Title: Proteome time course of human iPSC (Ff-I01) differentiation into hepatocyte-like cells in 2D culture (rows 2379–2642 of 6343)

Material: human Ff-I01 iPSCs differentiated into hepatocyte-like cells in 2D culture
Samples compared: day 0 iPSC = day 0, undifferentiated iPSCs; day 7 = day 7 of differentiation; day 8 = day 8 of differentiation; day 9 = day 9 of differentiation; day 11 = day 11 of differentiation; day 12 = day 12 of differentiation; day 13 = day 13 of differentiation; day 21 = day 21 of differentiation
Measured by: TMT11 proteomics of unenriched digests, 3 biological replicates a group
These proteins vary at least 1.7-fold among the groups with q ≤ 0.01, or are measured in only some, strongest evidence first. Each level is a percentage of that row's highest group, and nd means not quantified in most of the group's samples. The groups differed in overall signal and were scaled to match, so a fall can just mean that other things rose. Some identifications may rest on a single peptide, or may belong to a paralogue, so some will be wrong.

gene	protein id	day 0 iPSC	day 7	day 8	day 9	day 11	day 12	day 13	day 21
BICD1	A8MVZ6	100	54	58	59	42	34	32	20
TMEM55A	E5RIY0	100	42	47	53	35	28	24	17
NEMP1	O14524	27	87	100	93	61	54	27	21
CORO1C	Q9ULV4	25	46	41	43	46	62	67	100
GEMIN7	Q9H840	100	64	64	51	45	39	35	30
DNAJC5	Q9H3Z4	29	34	37	50	68	74	87	100
TMEM259	Q4ZIN3	23	61	65	70	85	100	100	72
SGF29	Q96ES7	92	100	86	85	74	62	64	32
DNAAF2	Q9NVR5	100	32	36	35	29	23	23	25
CIP2A	Q8TCG1	100	35	37	43	40	37	35	28
R3HDM1	Q15032	100	30	31	36	35	43	35	21
PDK1	Q15118	100	33	30	27	21	23	26	21
PDF	Q9HBH1	23	26	26	29	28	29	36	100
EHD2	Q9NZN4	59	25	23	18	19	30	32	100
SRSF9	Q13242	46	95	100	82	73	60	60	25
ARGLU1	Q9NWB6	43	73	74	100	70	62	60	25
TIGAR	Q9NQ88	100	96	85	90	46	38	31	24
BMP2K	Q9NSY1	33	38	43	46	56	66	89	100
GATAD2B	Q8WXI9	76	100	79	74	62	43	40	34
AGTPBP1	Q9UPW5	100	51	52	50	48	43	37	26
KIAA1143	Q96AT1	100	36	23	20	19	20	20	38
ACAN	P16112	10	18	17	22	41	72	100	19
FAM177A1	Q8N128	25	53	53	41	58	78	100	57
SFSWAP	Q12872	78	100	85	72	55	50	52	31
SHMT1	P34896	88	22	24	23	22	25	25	100
UBR5	O95071	100	48	44	43	43	36	33	28
MED29	Q9NX70	81	100	87	84	67	50	50	30
CNN1	P51911	28	58	27	14	14	11	17	100
EMC7	Q9NPA0	21	90	100	71	65	70	70	95
GRN	P28799	26	45	49	68	80	75	77	100
NUMA1	Q14980	100	76	73	82	69	46	48	23
SCAF8	Q9UPN6	100	92	85	87	68	56	56	35
CTDSP1	Q9GZU7	21	62	56	60	69	74	100	100
SUZ12	J3QQW9	82	100	95	76	62	60	46	25
HOMEZ	Q8IX15	53	69	77	83	100	81	96	29
ATP6AP2	O75787	24	98	97	80	96	92	100	58
PAFAH1B3	Q15102	100	26	22	30	26	22	21	21
ALDOA	P04075	100	31	28	28	23	24	23	20
RABGAP1L	Q5R372	59	28	33	39	61	88	100	90
NME7	Q9Y5B8	100	49	46	48	33	29	26	36
PRIM1	P49642	100	27	27	28	13	11	9	6
PLEKHA7	E9PKC0	25	27	26	28	28	29	32	100
CREB3L2	Q70SY1	27	33	30	35	74	98	100	67
TRIM2	Q9C040	100	39	37	36	31	26	26	27
MEPCE	Q7L2J0	51	100	78	67	59	46	42	28
GMPPB	Q9Y5P6	44	27	27	26	23	26	29	100
TMSB4X	P62328	100	29	25	27	15	17	17	14
HNRNPUL1	Q9BUJ2	81	100	78	78	67	52	46	32
TMED2	Q15363	26	42	39	39	50	56	60	100
KPNB1	Q14974	100	51	48	47	41	41	38	34
CADM4	Q8NFZ8	28	45	49	44	72	90	100	26
TMTC4	Q5T4D3	29	38	44	44	71	99	100	53
CAPN5	E7EV01	19	36	34	30	34	45	53	100
CCDC61	M0R0U9	100	42	37	30	38	35	35	20
LIN37	Q96GY3	82	100	86	79	73	51	47	30
POLR1B	Q9H9Y6	100	96	91	73	78	74	62	28
TARBP1	Q13395	100	27	29	27	35	42	34	40
WASF1	Q92558	100	29	30	34	26	28	30	38
ABCC10	Q5T3U5	14	30	36	34	52	58	80	100
EXOSC1	Q9Y3B2	78	100	88	79	68	53	50	34
PEX11B	O96011	24	35	29	31	32	42	45	100
TTC3	P53804	27	61	92	100	92	70	64	51
G6PC3	K7ESE6	47	82	100	89	83	71	51	21
TUBB2A	Q13885	33	85	100	77	43	33	24	32
UPP1	Q16831	42	100	77	68	38	32	27	32
SEC11A	H0YNG3	23	79	83	61	58	67	66	100
UQCRQ	O14949	26	37	41	41	49	60	68	100
PCGF6	Q9BYE7	80	100	93	80	66	54	51	27
RUFY2	Q8WXA3	31	49	50	48	44	47	51	100
LETMD1	F8VZA2	27	32	30	26	33	39	54	100
ZCRB1	Q8TBF4	83	75	93	100	70	45	46	29
RTN1	Q16799	13	60	73	68	74	100	95	52
ISY1	Q9ULR0	48	100	76	73	53	42	43	31
IFT27	Q9BW83	100	37	36	36	28	31	29	19
ARHGEF4	Q9NR80	100	39	31	27	13	11	8	10
ZNF525	Q8N782	10	26	31	44	63	95	100	42
ATG4B	Q9Y4P1	100	59	55	66	47	50	39	22
HAPSTR1	Q14CZ0	100	63	56	56	41	37	33	23
ZCCHC24	Q8N2G6	34	34	35	39	99	97	100	31
TFRC	P02786	53	42	26	21	22	23	33	100
PACSIN3	Q9UKS6	27	28	27	24	30	46	69	100
SKP2	Q13309	100	40	45	47	41	27	25	18
YRDC	Q86U90	54	100	72	56	41	34	36	38
CANX	P27824	19	71	62	52	47	64	59	100
TMX4	Q9H1E5	22	82	100	86	87	100	70	58
EHMT2	B0UZY3	100	86	78	76	70	58	55	28
TIMP1	Q5H9A7	22	36	26	15	21	30	51	100
DPH2	Q9BQC3	100	36	36	37	34	30	27	29
UGT2A3	Q6UWM9	14	5	9	9	13	24	18	100
TM9SF2	Q99805	25	33	35	32	43	59	69	100
VKORC1L1	Q8N0U8	19	69	69	59	66	89	77	100
CUEDC2	Q9H467	100	27	34	25	26	18	24	24
MED30	Q96HR3	100	86	72	77	68	52	50	25
ARSB	P15848	14	30	33	50	60	53	59	100
CCDC93	F8W9X7	29	49	56	60	66	76	66	100
ELAC2	Q9BQ52	100	43	43	44	39	39	40	33
PRPF38A	Q8NAV1	100	99	91	90	77	67	63	33
FHOD1	Q9Y613	100	64	57	50	34	34	27	31
ING1	Q9UK53	46	100	77	70	52	37	34	20
RHOG	P84095	26	70	73	61	76	97	100	76
GTF2A1	P52655	100	80	72	72	52	45	39	20
KGD4	P82909	22	38	37	37	48	55	67	100
ATP11A	E9PEJ6	30	35	45	44	55	75	98	100
HELZ2	Q9BYK8	24	36	41	41	24	21	18	100
ENOSF1	Q7L5Y1	100	20	20	25	26	28	25	49
LTV1	Q96GA3	100	46	39	39	38	26	22	24
NF2	P35240	19	85	72	94	86	93	100	66
RAB25	P57735	22	39	54	50	56	58	56	100
APEX2	Q9UBZ4	55	100	92	73	40	29	24	31
CIAO2A	Q9H5X1	52	39	36	29	29	28	32	100
MPHOSPH10	O00566	80	100	77	71	59	51	49	29
KCTD12	Q96CX2	77	26	22	25	81	100	96	30
EFL1	Q7Z2Z2	100	59	59	54	38	33	26	30
ACSF3	Q4G176	32	33	32	29	33	39	46	100
PHAX	Q9H814	100	60	39	45	38	31	27	21
NPR2	P20594	22	32	33	30	55	91	100	52
NHSL3	Q9P206	23	44	45	40	46	59	67	100
TRIM24	O15164	100	42	47	68	84	98	92	34
PRPSAP2	O60256	100	38	40	39	33	32	23	22
CMC2	Q9NRP2	25	56	64	63	65	60	70	100
UBA2	Q9UBT2	100	66	53	54	46	33	33	19
ZNF189	O75820	16	35	30	40	54	100	73	29
NDRG3	Q9UGV2	100	49	50	44	30	33	26	40
FADS1	O60427	16	25	38	33	25	31	46	100
GPN3	Q9UHW5	100	43	47	43	37	34	22	26
FAM241B	Q96D05	23	84	86	76	63	72	68	100
CAMKMT	Q7Z624	100	39	50	41	35	37	31	14
FABP7	O15540	100	24	27	27	22	20	24	31
SS18L2	Q9UHA2	100	97	91	88	65	47	48	28
TOPBP1	Q92547	100	73	76	78	69	49	48	33
FADS2	O95864	21	42	59	68	62	75	100	80
PDLIM4	P50479	74	25	27	26	26	28	31	100
SOX13	Q9UN79	100	27	27	36	58	52	59	29
TCEAL4	Q96EI5	100	58	50	54	36	34	23	16
NT5DC1	Q5TFE4	100	62	60	59	38	32	29	17
HNRNPH1	G8JLB6	71	100	89	89	84	68	73	30
RSRC2	Q7L4I2	100	87	67	81	63	58	45	26
UBLCP1	Q8WVY7	100	52	43	50	39	27	24	16
POLR2E	P19388	88	100	83	85	76	62	64	36
SRM	P19623	100	35	32	29	26	30	28	27
TLNRD1	Q9H1K6	29	85	97	100	77	52	61	37
SLC25A4	P12235	28	37	39	38	39	46	47	100
ZNF286A	Q9HBT8	98	86	75	100	61	44	29	18
HINT2	Q9BX68	24	60	59	52	44	37	51	100
TTC7A	Q9ULT0	27	31	34	44	58	78	100	91
PTMS	P20962	21	100	86	72	66	56	59	18
CNNM3	Q8NE01	24	45	52	52	75	90	91	100
RAB19	A4D1S5	100	34	45	51	40	39	31	21
AMMECR1	Q9Y4X0	79	100	77	64	53	47	42	31
EXOSC7	Q15024	100	91	84	81	68	52	49	37
KHDRBS3	O75525	44	100	93	74	67	66	69	25
PWWP2A	Q96N64	75	100	88	76	64	53	43	27
COL22A1	Q8NFW1	19	100	75	67	84	72	66	34
PTBP3	O95758	48	85	100	88	67	57	52	33
COMTD1	Q86VU5	13	21	31	36	43	47	51	100
MPHOSPH6	H3BNT4	53	100	76	75	58	46	48	31
ARHGEF2	Q5VY93	60	100	90	71	63	60	52	33
PHYH	B1ALH6	58	47	40	27	23	29	51	100
ATOX1	O00244	47	16	19	24	33	46	57	100
GARS1	P41250	100	46	45	38	30	34	35	68
PHF8	H0Y3N9	56	100	92	72	61	50	44	30
TMC6	Q7Z403	20	74	84	70	63	91	100	65
RSPRY1	Q96DX4	25	51	59	57	62	77	100	81
RTF1	Q92541	100	78	76	83	79	55	51	24
KDM6B	O15054	22	54	57	65	68	63	51	100
OGFOD1	Q8N543	100	48	35	32	34	27	29	19
GTF3C5	H7BY84	97	100	95	86	81	67	55	32
GNA13	Q14344	29	94	100	96	85	89	97	92
ATRX	P46100	100	97	92	90	92	76	76	32
RFC2	P35250	100	52	52	52	48	38	38	29
PLBD2	Q8NHP8	32	24	26	35	40	46	55	100
SRC	P12931	33	70	70	77	76	81	100	93
STXBP2	Q15833	20	32	35	41	44	58	61	100
CASP9	F8VVS7	100	33	34	35	26	26	19	24
NOL11	Q9H8H0	100	95	82	75	69	59	55	30
PACSIN2	Q9UNF0	45	30	26	33	41	56	62	100
PLBD1	Q6P4A8	25	23	23	36	49	62	77	100
BCL2L12	Q9HB09	54	100	77	80	66	65	70	23
HMGCS1	Q01581	100	19	32	30	29	58	90	64
CLUH	O75153	100	31	35	42	53	62	59	97
COPE	O14579	39	30	33	39	48	55	64	100
BDH2	Q9BUT1	76	21	23	33	30	25	22	100
UEVLD	Q8IX04	48	26	28	29	25	28	27	100
AIDA	Q96BJ3	63	76	80	100	76	71	79	31
INPP5F	Q9Y2H2	27	24	26	29	40	57	62	100
DNAJC7	Q99615	100	57	51	50	43	34	29	30
SLC2A10	O95528	14	24	31	28	59	87	100	33
ARF6	P62330	40	30	32	33	47	65	75	100
NEK6	Q5TBG1	32	34	30	34	61	70	71	100
DNAJB12	Q9NXW2	20	40	39	31	35	39	55	100
SINHCAF	Q9NP50	100	86	76	86	62	33	31	29
PWP2	Q15269	83	100	94	74	71	60	55	29
GRPEL1	Q9HAV7	25	35	32	27	27	30	39	100
KIN	O60870	85	99	99	100	84	75	54	34
STAG2	Q8N3U4	100	98	88	88	76	64	53	34
ILF3	Q12906	70	100	90	88	76	67	59	33
IDH3A	P50213	21	37	39	34	35	40	46	100
MACROH2A1	O75367	22	66	77	99	89	100	66	63
GBA2	F5H7P6	31	36	40	46	75	95	100	95
UROD	P06132	100	63	42	47	34	30	31	21
AMT	P48728	33	25	28	30	39	42	52	100
ZNF48	Q96MX3	36	100	84	77	75	55	34	20
MEMO1	Q9Y316	100	50	64	50	29	28	24	17
HAS2	Q92819	13	92	100	89	34	32	35	34
RBPJ	Q06330	100	71	57	61	49	37	32	36
ZMYM1	Q5SW02	91	100	87	83	65	55	44	25
KMT2A	Q03164	61	100	97	82	70	54	38	30
CHN1	P15882	100	23	29	25	20	22	14	15
TRIM36	Q9NQ86	94	100	92	77	56	39	36	31
GTF3C2	Q8WUA4	91	100	80	74	82	65	60	33
CSRP1	P21291	100	36	38	46	20	20	18	75
DENND2B	P78524	30	100	90	84	93	90	93	88
NDUFB2	C9IZW8	21	34	29	32	35	47	57	100
SNAPC2	M0QXY9	100	94	87	77	60	48	42	26
C1orf226	A1L170	100	34	28	30	19	20	27	77
SH3KBP1	Q5JPT2	54	28	32	34	43	58	67	100
FGFR2	P21802	47	76	84	100	99	84	85	20
STX5	Q13190	27	63	58	49	60	83	90	100
SH3BGRL	O75368	100	14	16	21	25	22	25	21
EMC4	Q5J8M3	21	82	100	77	57	65	62	83
PIBF1	Q8WXW3	100	69	70	65	57	50	47	29
DHRS3	O75911	24	25	28	27	33	46	67	100
PHYKPL	H7BYK2	29	23	26	28	27	29	29	100
LAP3	P28838	100	37	40	39	39	45	53	98
AMFR	Q9UKV5	22	94	100	66	67	77	94	82
RETREG3	Q86VR2	24	69	71	54	51	61	69	100
EIF3K	K7ERF1	100	32	25	32	32	31	28	34
MTHFD2	P13995	80	100	52	47	28	25	25	78
HSD11B2	P80365	53	100	58	57	37	25	19	22
CTTNBP2	Q8WZ74	100	33	32	28	25	23	24	23
CCNY	Q8ND76	27	47	59	51	61	75	90	100
ARID1B	Q8NFD5	100	82	79	87	82	64	64	31
NSL1	Q96IY1	74	100	88	89	75	61	58	36
BUB3	O43684	100	84	70	77	63	50	49	35
TTC1	Q99614	100	51	51	51	36	35	27	24
HCFC1	A6NEM2	100	93	78	75	63	48	52	38
DHX9	Q08211	70	100	89	80	66	63	57	30
CDPF1	Q6NVV7	51	100	73	67	48	33	36	29
ZBTB9	Q96C00	95	86	92	100	72	54	50	26
ZFP36L2	P47974	85	78	69	72	93	100	85	26
MCCC1	Q96RQ3	29	32	35	30	39	44	54	100
COL6A1	P12109	20	46	54	43	51	82	100	64
APP	P05067	67	95	81	79	80	89	100	29
RNF20	Q5VTR2	100	98	81	80	59	42	41	35
EIF5A	P63241	100	32	27	28	24	25	22	35
PCNP	Q8WW12	100	52	40	47	35	27	23	17
PSTPIP2	Q9H939	23	30	39	58	61	46	39	100
EWSR1	H7BY36	91	91	93	100	94	76	71	32
EARS2	H3BTB7	40	34	33	29	43	46	57	100
PDZD8	Q8NEN9	28	72	77	65	76	84	100	52
KIF1C	O43896	28	32	41	48	77	100	78	72
KIF16B	Q96L93	33	69	66	67	77	88	100	83
MFSD3	Q96ES6	23	30	37	39	61	70	74	100
VAPA	Q9P0L0	23	87	100	71	68	78	80	79
DSE	B7Z765	52	36	60	33	21	30	25	100
SQLE	Q14534	18	52	52	50	49	73	72	100
RRP15	Q9Y3B9	68	100	81	53	48	44	41	23
MTIF3	Q9H2K0	29	50	43	39	46	62	66	100
DNAJB14	Q8TBM8	21	50	56	43	47	53	55	100
TTC38	Q5R3I4	68	23	31	44	73	77	77	100
HAUS7	Q99871	100	44	43	41	41	39	30	28
GBF1	Q92538	36	39	46	48	59	75	82	100
ETNK1	H0YH69	100	71	80	73	54	52	36	28
FBN2	P35556	17	31	52	64	100	80	59	35